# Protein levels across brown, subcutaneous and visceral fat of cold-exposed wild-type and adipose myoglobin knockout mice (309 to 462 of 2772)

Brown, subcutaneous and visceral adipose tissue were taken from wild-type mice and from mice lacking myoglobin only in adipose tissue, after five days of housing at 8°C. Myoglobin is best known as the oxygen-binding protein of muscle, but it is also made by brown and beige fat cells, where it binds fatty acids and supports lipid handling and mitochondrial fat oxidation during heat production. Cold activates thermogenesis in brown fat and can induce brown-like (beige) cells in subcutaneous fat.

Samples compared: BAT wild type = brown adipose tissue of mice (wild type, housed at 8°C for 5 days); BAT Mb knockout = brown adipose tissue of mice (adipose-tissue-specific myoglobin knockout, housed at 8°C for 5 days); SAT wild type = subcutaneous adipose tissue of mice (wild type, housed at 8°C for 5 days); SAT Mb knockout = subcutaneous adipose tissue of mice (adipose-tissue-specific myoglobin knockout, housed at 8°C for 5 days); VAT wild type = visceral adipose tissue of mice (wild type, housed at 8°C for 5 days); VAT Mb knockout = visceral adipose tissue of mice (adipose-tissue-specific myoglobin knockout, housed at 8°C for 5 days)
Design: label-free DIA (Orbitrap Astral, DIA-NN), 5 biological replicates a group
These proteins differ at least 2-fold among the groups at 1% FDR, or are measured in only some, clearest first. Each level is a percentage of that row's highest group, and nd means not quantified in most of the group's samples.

Atpsckmt: BAT wild type = 100, BAT Mb knockout = 90, SAT wild type = 13, SAT Mb knockout = 14, VAT wild type = 13, VAT Mb knockout = 11; Mrps10: BAT wild type = 95, BAT Mb knockout = 100, SAT wild type = 12, SAT Mb knockout = 14, VAT wild type = 11, VAT Mb knockout = 10; Wars2: BAT wild type = 100, BAT Mb knockout = 97, SAT wild type = 14, SAT Mb knockout = 15, VAT wild type = 14, VAT Mb knockout = 15; Gatb: BAT wild type = 100, BAT Mb knockout = 96, SAT wild type = 13, SAT Mb knockout = 13, VAT wild type = 13, VAT Mb knockout = 12; Psat1: BAT wild type = 9, BAT Mb knockout = 10, SAT wild type = 79, SAT Mb knockout = 78, VAT wild type = 100, VAT Mb knockout = 97; Mrpl4: BAT wild type = 100, BAT Mb knockout = 100, SAT wild type = 14, SAT Mb knockout = 17, VAT wild type = 11, VAT Mb knockout = 14; Coq4: BAT wild type = 97, BAT Mb knockout = 100, SAT wild type = 13, SAT Mb knockout = 9, VAT wild type = 8, VAT Mb knockout = 9; Mtx1: BAT wild type = 100, BAT Mb knockout = 93, SAT wild type = 15, SAT Mb knockout = 15, VAT wild type = 14, VAT Mb knockout = 15; Ndufb1: BAT wild type = 83, BAT Mb knockout = 100, SAT wild type = 8, SAT Mb knockout = 9, VAT wild type = 10, VAT Mb knockout = 8; Cox6c: BAT wild type = 100, BAT Mb knockout = 83, SAT wild type = 10, SAT Mb knockout = 7, VAT wild type = 9, VAT Mb knockout = 10; Atpaf2: BAT wild type = 88, BAT Mb knockout = 100, SAT wild type = 13, SAT Mb knockout = 15, VAT wild type = 9, VAT Mb knockout = 8; Rasa3: BAT wild type = 17, BAT Mb knockout = 17, SAT wild type = 96, SAT Mb knockout = 88, VAT wild type = 100, VAT Mb knockout = 96; Echdc3: BAT wild type = 100, BAT Mb knockout = 97, SAT wild type = 15, SAT Mb knockout = 11, VAT wild type = 10, VAT Mb knockout = 10; Gtpbp10: BAT wild type = 98, BAT Mb knockout = 100, SAT wild type = 15, SAT Mb knockout = 10, VAT wild type = 13, VAT Mb knockout = 11; Mrps15: BAT wild type = 100, BAT Mb knockout = 98, SAT wild type = 15, SAT Mb knockout = 17, VAT wild type = 14, VAT Mb knockout = 12; Mrps31: BAT wild type = 100, BAT Mb knockout = 95, SAT wild type = 15, SAT Mb knockout = 16, VAT wild type = 13, VAT Mb knockout = 12; Ndufb6: BAT wild type = 100, BAT Mb knockout = 73, SAT wild type = 11, SAT Mb knockout = 9, VAT wild type = 8, VAT Mb knockout = 9; Tbrg4: BAT wild type = 100, BAT Mb knockout = 100, SAT wild type = 14, SAT Mb knockout = 17, VAT wild type = 12, VAT Mb knockout = 13; Guf1: BAT wild type = 100, BAT Mb knockout = 94, SAT wild type = 13, SAT Mb knockout = 15, VAT wild type = 15, VAT Mb knockout = 13; Mrpl2: BAT wild type = 93, BAT Mb knockout = 100, SAT wild type = 14, SAT Mb knockout = 14, VAT wild type = 10, VAT Mb knockout = 12; Rmdn3: BAT wild type = 100, BAT Mb knockout = 94, SAT wild type = 11, SAT Mb knockout = 12, VAT wild type = 11, VAT Mb knockout = 11.
Abat: BAT wild type = 9, BAT Mb knockout = 7, SAT wild type = 73, SAT Mb knockout = 73, VAT wild type = 100, VAT Mb knockout = 85; Slc25a35: BAT wild type = 96, BAT Mb knockout = 100, SAT wild type = 14, SAT Mb knockout = 10, VAT wild type = 8, VAT Mb knockout = 10; Timm9: BAT wild type = 94, BAT Mb knockout = 100, SAT wild type = 10, SAT Mb knockout = 11, VAT wild type = 10, VAT Mb knockout = 8; Abcb10: BAT wild type = 100, BAT Mb knockout = 91, SAT wild type = 24, SAT Mb knockout = 22, VAT wild type = 19, VAT Mb knockout = 16; Coq3: BAT wild type = 100, BAT Mb knockout = 99, SAT wild type = 17, SAT Mb knockout = 14, VAT wild type = 10, VAT Mb knockout = 13; Mpv17l2: BAT wild type = 89, BAT Mb knockout = 100, SAT wild type = 9, SAT Mb knockout = 7, VAT wild type = 7, VAT Mb knockout = 7; Casp1: BAT wild type = 6, BAT Mb knockout = 7, SAT wild type = 46, SAT Mb knockout = 64, VAT wild type = 77, VAT Mb knockout = 100; Mrps25: BAT wild type = 89, BAT Mb knockout = 100, SAT wild type = 16, SAT Mb knockout = 16, VAT wild type = 13, VAT Mb knockout = 15; Phb1: BAT wild type = 98, BAT Mb knockout = 100, SAT wild type = 17, SAT Mb knockout = 16, VAT wild type = 16, VAT Mb knockout = 15; Mrps9: BAT wild type = 96, BAT Mb knockout = 100, SAT wild type = 17, SAT Mb knockout = 19, VAT wild type = 15, VAT Mb knockout = 14; Ak4: BAT wild type = 93, BAT Mb knockout = 100, SAT wild type = 8, SAT Mb knockout = 9, VAT wild type = 9, VAT Mb knockout = 6; Cox16: BAT wild type = 100, BAT Mb knockout = 100, SAT wild type = 10, SAT Mb knockout = 10, VAT wild type = 11, VAT Mb knockout = 13; Mrps14: BAT wild type = 88, BAT Mb knockout = 100, SAT wild type = 13, SAT Mb knockout = 14, VAT wild type = 12, VAT Mb knockout = 13; Sult1a1: BAT wild type = 8, BAT Mb knockout = 8, SAT wild type = 100, SAT Mb knockout = 87, VAT wild type = 48, VAT Mb knockout = 49; Mrps12: BAT wild type = 90, BAT Mb knockout = 100, SAT wild type = 10, SAT Mb knockout = 10, VAT wild type = 11, VAT Mb knockout = 9; Cox7b: BAT wild type = 100, BAT Mb knockout = 86, SAT wild type = 10, SAT Mb knockout = 11, VAT wild type = 8, VAT Mb knockout = 10; Mrpl58: BAT wild type = 100, BAT Mb knockout = 94, SAT wild type = 14, SAT Mb knockout = 12, VAT wild type = 12, VAT Mb knockout = 11; Polrmt: BAT wild type = 100, BAT Mb knockout = 99, SAT wild type = 17, SAT Mb knockout = 17, VAT wild type = 15, VAT Mb knockout = 13; Stard7: BAT wild type = 100, BAT Mb knockout = 92, SAT wild type = 15, SAT Mb knockout = 16, VAT wild type = 14, VAT Mb knockout = 12; Cd55: BAT wild type = 16, BAT Mb knockout = 13, SAT wild type = 100, SAT Mb knockout = 97, VAT wild type = 88, VAT Mb knockout = 89; Slirp: BAT wild type = 87, BAT Mb knockout = 100, SAT wild type = 10, SAT Mb knockout = 13, VAT wild type = 11, VAT Mb knockout = 11.
Micos13: BAT wild type = 98, BAT Mb knockout = 100, SAT wild type = 13, SAT Mb knockout = 15, VAT wild type = 11, VAT Mb knockout = 9; Pgk1: BAT wild type = 100, BAT Mb knockout = 92, SAT wild type = 20, SAT Mb knockout = 20, VAT wild type = 16, VAT Mb knockout = 16; Mrm2: BAT wild type = 100, BAT Mb knockout = 94, SAT wild type = 16, SAT Mb knockout = 13, VAT wild type = 11, VAT Mb knockout = 12; Clybl: BAT wild type = 98, BAT Mb knockout = 100, SAT wild type = 16, SAT Mb knockout = 15, VAT wild type = 13, VAT Mb knockout = 13; Gpam: BAT wild type = 85, BAT Mb knockout = 100, SAT wild type = 11, SAT Mb knockout = 13, VAT wild type = 11, VAT Mb knockout = 12; Mrps2: BAT wild type = 100, BAT Mb knockout = 88, SAT wild type = 14, SAT Mb knockout = 13, VAT wild type = 15, VAT Mb knockout = 15; Ndufa13: BAT wild type = 100, BAT Mb knockout = 80, SAT wild type = 12, SAT Mb knockout = 9, VAT wild type = 9, VAT Mb knockout = 11; Poldip2: BAT wild type = 100, BAT Mb knockout = 97, SAT wild type = 17, SAT Mb knockout = 17, VAT wild type = 14, VAT Mb knockout = 15; Bola3: BAT wild type = 78, BAT Mb knockout = 100, SAT wild type = 5, SAT Mb knockout = 7, VAT wild type = 9, VAT Mb knockout = 7; Timm44: BAT wild type = 100, BAT Mb knockout = 86, SAT wild type = 14, SAT Mb knockout = 11, VAT wild type = 12, VAT Mb knockout = 12; Gnai1: BAT wild type = 12, BAT Mb knockout = 13, SAT wild type = 100, SAT Mb knockout = 88, VAT wild type = 95, VAT Mb knockout = 96; Nfu1: BAT wild type = 87, BAT Mb knockout = 100, SAT wild type = 8, SAT Mb knockout = 9, VAT wild type = 9, VAT Mb knockout = 6; Sdhaf3: BAT wild type = 100, BAT Mb knockout = 99, SAT wild type = 13, SAT Mb knockout = 14, VAT wild type = 14, VAT Mb knockout = 14; Slc1a5: BAT wild type = 13, BAT Mb knockout = 12, SAT wild type = 100, SAT Mb knockout = 83, VAT wild type = 81, VAT Mb knockout = 84; Slc25a10: BAT wild type = 12, BAT Mb knockout = 13, SAT wild type = 100, SAT Mb knockout = 94, VAT wild type = 68, VAT Mb knockout = 97; Cpm: BAT wild type = 100, BAT Mb knockout = 99, SAT wild type = 19, SAT Mb knockout = 20, VAT wild type = 12, VAT Mb knockout = 12; Tenm4: BAT wild type = 13, BAT Mb knockout = 13, SAT wild type = 90, SAT Mb knockout = 100, VAT wild type = 82, VAT Mb knockout = 89; Bcs1l: BAT wild type = 100, BAT Mb knockout = 83, SAT wild type = 14, SAT Mb knockout = 14, VAT wild type = 14, VAT Mb knockout = 13; Hk2: BAT wild type = 94, BAT Mb knockout = 100, SAT wild type = 24, SAT Mb knockout = 20, VAT wild type = 14, VAT Mb knockout = 17; Cpt2: BAT wild type = 100, BAT Mb knockout = 87, SAT wild type = 15, SAT Mb knockout = 14, VAT wild type = 11, VAT Mb knockout = 11; Spg7: BAT wild type = 100, BAT Mb knockout = 100, SAT wild type = 23, SAT Mb knockout = 21, VAT wild type = 19, VAT Mb knockout = 17.
Cmc1: BAT wild type = 94, BAT Mb knockout = 100, SAT wild type = 10, SAT Mb knockout = 10, VAT wild type = 12, VAT Mb knockout = 12; Trim14: BAT wild type = 12, BAT Mb knockout = 14, SAT wild type = 68, SAT Mb knockout = 74, VAT wild type = 94, VAT Mb knockout = 100; Mars2: BAT wild type = 99, BAT Mb knockout = 100, SAT wild type = 19, SAT Mb knockout = 17, VAT wild type = 15, VAT Mb knockout = 15; Ethe1: BAT wild type = 92, BAT Mb knockout = 100, SAT wild type = 14, SAT Mb knockout = 14, VAT wild type = 13, VAT Mb knockout = 14; Fars2: BAT wild type = 100, BAT Mb knockout = 93, SAT wild type = 18, SAT Mb knockout = 13, VAT wild type = 14, VAT Mb knockout = 13; Afg3l2: BAT wild type = 100, BAT Mb knockout = 88, SAT wild type = 20, SAT Mb knockout = 19, VAT wild type = 16, VAT Mb knockout = 17; Mrpl3: BAT wild type = 100, BAT Mb knockout = 100, SAT wild type = 16, SAT Mb knockout = 20, VAT wild type = 14, VAT Mb knockout = 15; Aldh4a1: BAT wild type = 100, BAT Mb knockout = 81, SAT wild type = 16, SAT Mb knockout = 14, VAT wild type = 11, VAT Mb knockout = 12; Clpp: BAT wild type = 100, BAT Mb knockout = 89, SAT wild type = 16, SAT Mb knockout = 15, VAT wild type = 13, VAT Mb knockout = 13; Mrpl33: BAT wild type = 100, BAT Mb knockout = 96, SAT wild type = 14, SAT Mb knockout = 10, VAT wild type = 11, VAT Mb knockout = 10; Mrps30: BAT wild type = 100, BAT Mb knockout = 95, SAT wild type = 15, SAT Mb knockout = 14, VAT wild type = 14, VAT Mb knockout = 14; Art3: BAT wild type = 10, BAT Mb knockout = 10, SAT wild type = 100, SAT Mb knockout = 89, VAT wild type = 62, VAT Mb knockout = 58; Lrpprc: BAT wild type = 100, BAT Mb knockout = 99, SAT wild type = 16, SAT Mb knockout = 14, VAT wild type = 13, VAT Mb knockout = 14; Immt: BAT wild type = 100, BAT Mb knockout = 93, SAT wild type = 20, SAT Mb knockout = 18, VAT wild type = 16, VAT Mb knockout = 17; Mrpl32: BAT wild type = 100, BAT Mb knockout = 93, SAT wild type = 8, SAT Mb knockout = 12, VAT wild type = 8, VAT Mb knockout = 11; Gsta3: BAT wild type = 6, BAT Mb knockout = 5, SAT wild type = 98, SAT Mb knockout = 93, VAT wild type = 100, VAT Mb knockout = 81; Ptbp2: BAT wild type = 100, BAT Mb knockout = 73, SAT wild type = 14, SAT Mb knockout = 15, VAT wild type = 12, VAT Mb knockout = 10; Ckb: BAT wild type = 100, BAT Mb knockout = 99, SAT wild type = 9, SAT Mb knockout = 8, VAT wild type = 14, VAT Mb knockout = 10; Hsdl2: BAT wild type = 100, BAT Mb knockout = 99, SAT wild type = 21, SAT Mb knockout = 21, VAT wild type = 18, VAT Mb knockout = 15; Ndufaf7: BAT wild type = 100, BAT Mb knockout = 91, SAT wild type = 17, SAT Mb knockout = 17, VAT wild type = 15, VAT Mb knockout = 15; Mrps35: BAT wild type = 97, BAT Mb knockout = 100, SAT wild type = 15, SAT Mb knockout = 17, VAT wild type = 12, VAT Mb knockout = 14.
Eepd1: BAT wild type = 16, BAT Mb knockout = 14, SAT wild type = 100, SAT Mb knockout = 94, VAT wild type = 85, VAT Mb knockout = 91; Cntfr: BAT wild type = 91, BAT Mb knockout = 100, SAT wild type = 10, SAT Mb knockout = 12, VAT wild type = 11, VAT Mb knockout = 8; Timm8b: BAT wild type = 73, BAT Mb knockout = 100, SAT wild type = 9, SAT Mb knockout = 11, VAT wild type = 12, VAT Mb knockout = 9; Phb2: BAT wild type = 95, BAT Mb knockout = 100, SAT wild type = 21, SAT Mb knockout = 19, VAT wild type = 18, VAT Mb knockout = 17; Ndufc2: BAT wild type = 100, BAT Mb knockout = 95, SAT wild type = 17, SAT Mb knockout = 12, VAT wild type = 12, VAT Mb knockout = 12; Heph: BAT wild type = 12, BAT Mb knockout = 11, SAT wild type = 68, SAT Mb knockout = 85, VAT wild type = 100, VAT Mb knockout = 97; Timm22: BAT wild type = 100, BAT Mb knockout = 87, SAT wild type = 11, SAT Mb knockout = 11, VAT wild type = 12, VAT Mb knockout = 12; Tmem141: BAT wild type = 100, BAT Mb knockout = 95, SAT wild type = 10, SAT Mb knockout = 13, VAT wild type = 12, VAT Mb knockout = 13; Nipsnap2: BAT wild type = 100, BAT Mb knockout = 95, SAT wild type = 24, SAT Mb knockout = 19, VAT wild type = 17, VAT Mb knockout = 16; Mrpl39: BAT wild type = 100, BAT Mb knockout = 95, SAT wild type = 20, SAT Mb knockout = 20, VAT wild type = 14, VAT Mb knockout = 14; Ptgr3: BAT wild type = 100, BAT Mb knockout = 94, SAT wild type = 23, SAT Mb knockout = 19, VAT wild type = 17, VAT Mb knockout = 17; Nudt6: BAT wild type = 100, BAT Mb knockout = 99, SAT wild type = 17, SAT Mb knockout = 14, VAT wild type = 13, VAT Mb knockout = 11; Stoml2: BAT wild type = 100, BAT Mb knockout = 92, SAT wild type = 15, SAT Mb knockout = 20, VAT wild type = 17, VAT Mb knockout = 16; Lias: BAT wild type = 100, BAT Mb knockout = 100, SAT wild type = 19, SAT Mb knockout = 18, VAT wild type = 17, VAT Mb knockout = 18; Pars2: BAT wild type = 100, BAT Mb knockout = 100, SAT wild type = 16, SAT Mb knockout = 16, VAT wild type = 14, VAT Mb knockout = 14; Mrpl47: BAT wild type = 96, BAT Mb knockout = 100, SAT wild type = 15, SAT Mb knockout = 12, VAT wild type = 11, VAT Mb knockout = 14; Bckdhb: BAT wild type = 100, BAT Mb knockout = 98, SAT wild type = 21, SAT Mb knockout = 17, VAT wild type = 13, VAT Mb knockout = 15; Nmnat3: BAT wild type = 100, BAT Mb knockout = 93, SAT wild type = 19, SAT Mb knockout = 17, VAT wild type = 14, VAT Mb knockout = 15; Tefm: BAT wild type = 97, BAT Mb knockout = 100, SAT wild type = 19, SAT Mb knockout = 14, VAT wild type = 16, VAT Mb knockout = 13; Slc25a11: BAT wild type = 100, BAT Mb knockout = 97, SAT wild type = 19, SAT Mb knockout = 19, VAT wild type = 16, VAT Mb knockout = 18; Fuom: BAT wild type = 100, BAT Mb knockout = 88, SAT wild type = 13, SAT Mb knockout = 13, VAT wild type = 13, VAT Mb knockout = 9.
Pkm: BAT wild type = 100, BAT Mb knockout = 94, SAT wild type = 17, SAT Mb knockout = 18, VAT wild type = 20, VAT Mb knockout = 20; Dnajc11: BAT wild type = 95, BAT Mb knockout = 100, SAT wild type = 23, SAT Mb knockout = 20, VAT wild type = 17, VAT Mb knockout = 19; Slc25a16: BAT wild type = 100, BAT Mb knockout = 90, SAT wild type = 17, SAT Mb knockout = 13, VAT wild type = 9, VAT Mb knockout = 13; Mrpl21: BAT wild type = 97, BAT Mb knockout = 100, SAT wild type = 22, SAT Mb knockout = 18, VAT wild type = 13, VAT Mb knockout = 15; Mul1: BAT wild type = 100, BAT Mb knockout = 99, SAT wild type = 19, SAT Mb knockout = 17, VAT wild type = 15, VAT Mb knockout = 15; Acsm3: BAT wild type = 100, BAT Mb knockout = 81, SAT wild type = 14, SAT Mb knockout = 4, VAT wild type = 5, VAT Mb knockout = 3; Mrpl38: BAT wild type = 97, BAT Mb knockout = 100, SAT wild type = 20, SAT Mb knockout = 19, VAT wild type = 14, VAT Mb knockout = 15; Parl: BAT wild type = 99, BAT Mb knockout = 100, SAT wild type = 13, SAT Mb knockout = 12, VAT wild type = 12, VAT Mb knockout = 14; Gfm2: BAT wild type = 100, BAT Mb knockout = 97, SAT wild type = 18, SAT Mb knockout = 16, VAT wild type = 17, VAT Mb knockout = 16; Larp4: BAT wild type = 97, BAT Mb knockout = 100, SAT wild type = 19, SAT Mb knockout = 21, VAT wild type = 20, VAT Mb knockout = 15; Slc25a19: BAT wild type = 100, BAT Mb knockout = 91, SAT wild type = 13, SAT Mb knockout = 12, VAT wild type = 11, VAT Mb knockout = 12; Htra2: BAT wild type = 94, BAT Mb knockout = 100, SAT wild type = 22, SAT Mb knockout = 23, VAT wild type = 19, VAT Mb knockout = 17; Nudt13: BAT wild type = 100, BAT Mb knockout = 78, SAT wild type = 14, SAT Mb knockout = 17, VAT wild type = 13, VAT Mb knockout = 10; Dock11: BAT wild type = 16, BAT Mb knockout = 14, SAT wild type = 100, SAT Mb knockout = 78, VAT wild type = 74, VAT Mb knockout = 75; Trmu: BAT wild type = 100, BAT Mb knockout = 96, SAT wild type = 19, SAT Mb knockout = 17, VAT wild type = 13, VAT Mb knockout = 16; Mtco2: BAT wild type = 96, BAT Mb knockout = 100, SAT wild type = 13, SAT Mb knockout = 10, VAT wild type = 10, VAT Mb knockout = 13; Agpat3: BAT wild type = 93, BAT Mb knockout = 100, SAT wild type = 19, SAT Mb knockout = 14, VAT wild type = 15, VAT Mb knockout = 16; Ndufb2: BAT wild type = 100, BAT Mb knockout = 99, SAT wild type = 12, SAT Mb knockout = 12, VAT wild type = 11, VAT Mb knockout = 8; Tmem126a: BAT wild type = 100, BAT Mb knockout = 85, SAT wild type = 19, SAT Mb knockout = 18, VAT wild type = 16, VAT Mb knockout = 15; Ggt5: BAT wild type = 12, BAT Mb knockout = 10, SAT wild type = 69, SAT Mb knockout = 63, VAT wild type = 98, VAT Mb knockout = 100; Dbt: BAT wild type = 95, BAT Mb knockout = 100, SAT wild type = 17, SAT Mb knockout = 13, VAT wild type = 11, VAT Mb knockout = 10.
L2hgdh: BAT wild type = 100, BAT Mb knockout = 87, SAT wild type = 23, SAT Mb knockout = 18, VAT wild type = 15, VAT Mb knockout = 15; Dnajc30: BAT wild type = 100, BAT Mb knockout = 95, SAT wild type = 19, SAT Mb knockout = 19, VAT wild type = 14, VAT Mb knockout = 17; Atp1b1: BAT wild type = 100, BAT Mb knockout = 79, SAT wild type = 13, SAT Mb knockout = 10, VAT wild type = 10, VAT Mb knockout = 11; Mrpl1: BAT wild type = 100, BAT Mb knockout = 91, SAT wild type = 18, SAT Mb knockout = 15, VAT wild type = 14, VAT Mb knockout = 15; Mycbp2: BAT wild type = 17, BAT Mb knockout = 17, SAT wild type = 100, SAT Mb knockout = 95, VAT wild type = 65, VAT Mb knockout = 89; Atad3a: BAT wild type = 100, BAT Mb knockout = 98, SAT wild type = 24, SAT Mb knockout = 20, VAT wild type = 19, VAT Mb knockout = 17; Auh: BAT wild type = 99, BAT Mb knockout = 100, SAT wild type = 21, SAT Mb knockout = 18, VAT wild type = 15, VAT Mb knockout = 16; Vcan: BAT wild type = 11, BAT Mb knockout = 7, SAT wild type = 100, SAT Mb knockout = 57, VAT wild type = 38, VAT Mb knockout = 42; Ndufaf2: BAT wild type = 100, BAT Mb knockout = 95, SAT wild type = 17, SAT Mb knockout = 15, VAT wild type = 17, VAT Mb knockout = 16; Dnajc28: BAT wild type = 100, BAT Mb knockout = 87, SAT wild type = 17, SAT Mb knockout = 16, VAT wild type = 15, VAT Mb knockout = 14; Prnp: BAT wild type = 14, BAT Mb knockout = 14, SAT wild type = 82, SAT Mb knockout = 73, VAT wild type = 100, VAT Mb knockout = 86; Hint2: BAT wild type = 91, BAT Mb knockout = 100, SAT wild type = 17, SAT Mb knockout = 16, VAT wild type = 15, VAT Mb knockout = 16; Tfam: BAT wild type = 100, BAT Mb knockout = 71, SAT wild type = 19, SAT Mb knockout = 15, VAT wild type = 14, VAT Mb knockout = 14; Dhrs13: BAT wild type = 100, BAT Mb knockout = 95, SAT wild type = 19, SAT Mb knockout = 17, VAT wild type = 22, VAT Mb knockout = 18; Pnpt1: BAT wild type = 100, BAT Mb knockout = 81, SAT wild type = 18, SAT Mb knockout = 15, VAT wild type = 16, VAT Mb knockout = 16; Coa6: BAT wild type = 100, BAT Mb knockout = 99, SAT wild type = 10, SAT Mb knockout = 9, VAT wild type = 9, VAT Mb knockout = 10; Clic5: BAT wild type = 93, BAT Mb knockout = 100, SAT wild type = 16, SAT Mb knockout = 19, VAT wild type = 14, VAT Mb knockout = 15; Clpx: BAT wild type = 100, BAT Mb knockout = 97, SAT wild type = 21, SAT Mb knockout = 19, VAT wild type = 16, VAT Mb knockout = 16; Fastkd2: BAT wild type = 93, BAT Mb knockout = 100, SAT wild type = 17, SAT Mb knockout = 16, VAT wild type = 15, VAT Mb knockout = 14; Ttbk2: BAT wild type = 100, BAT Mb knockout = 69, SAT wild type = 6, SAT Mb knockout = 6, VAT wild type = 9, VAT Mb knockout = 8; Hfe: BAT wild type = 15, BAT Mb knockout = 13, SAT wild type = 64, SAT Mb knockout = 81, VAT wild type = 82, VAT Mb knockout = 100.
Armc1: BAT wild type = 89, BAT Mb knockout = 100, SAT wild type = 21, SAT Mb knockout = 21, VAT wild type = 15, VAT Mb knockout = 16; Mrpl53: BAT wild type = 96, BAT Mb knockout = 100, SAT wild type = 22, SAT Mb knockout = 22, VAT wild type = 18, VAT Mb knockout = 19; Akap1: BAT wild type = 100, BAT Mb knockout = 93, SAT wild type = 20, SAT Mb knockout = 15, VAT wild type = 16, VAT Mb knockout = 12; Atp2b4: BAT wild type = 15, BAT Mb knockout = 15, SAT wild type = 100, SAT Mb knockout = 94, VAT wild type = 78, VAT Mb knockout = 80; Pde4a: BAT wild type = 92, BAT Mb knockout = 100, SAT wild type = 14, SAT Mb knockout = 12, VAT wild type = 15, VAT Mb knockout = 16; Nnmt: BAT wild type = 20, BAT Mb knockout = 15, SAT wild type = 84, SAT Mb knockout = 100, VAT wild type = 58, VAT Mb knockout = 83; Nadk2: BAT wild type = 100, BAT Mb knockout = 84, SAT wild type = 19, SAT Mb knockout = 17, VAT wild type = 13, VAT Mb knockout = 13.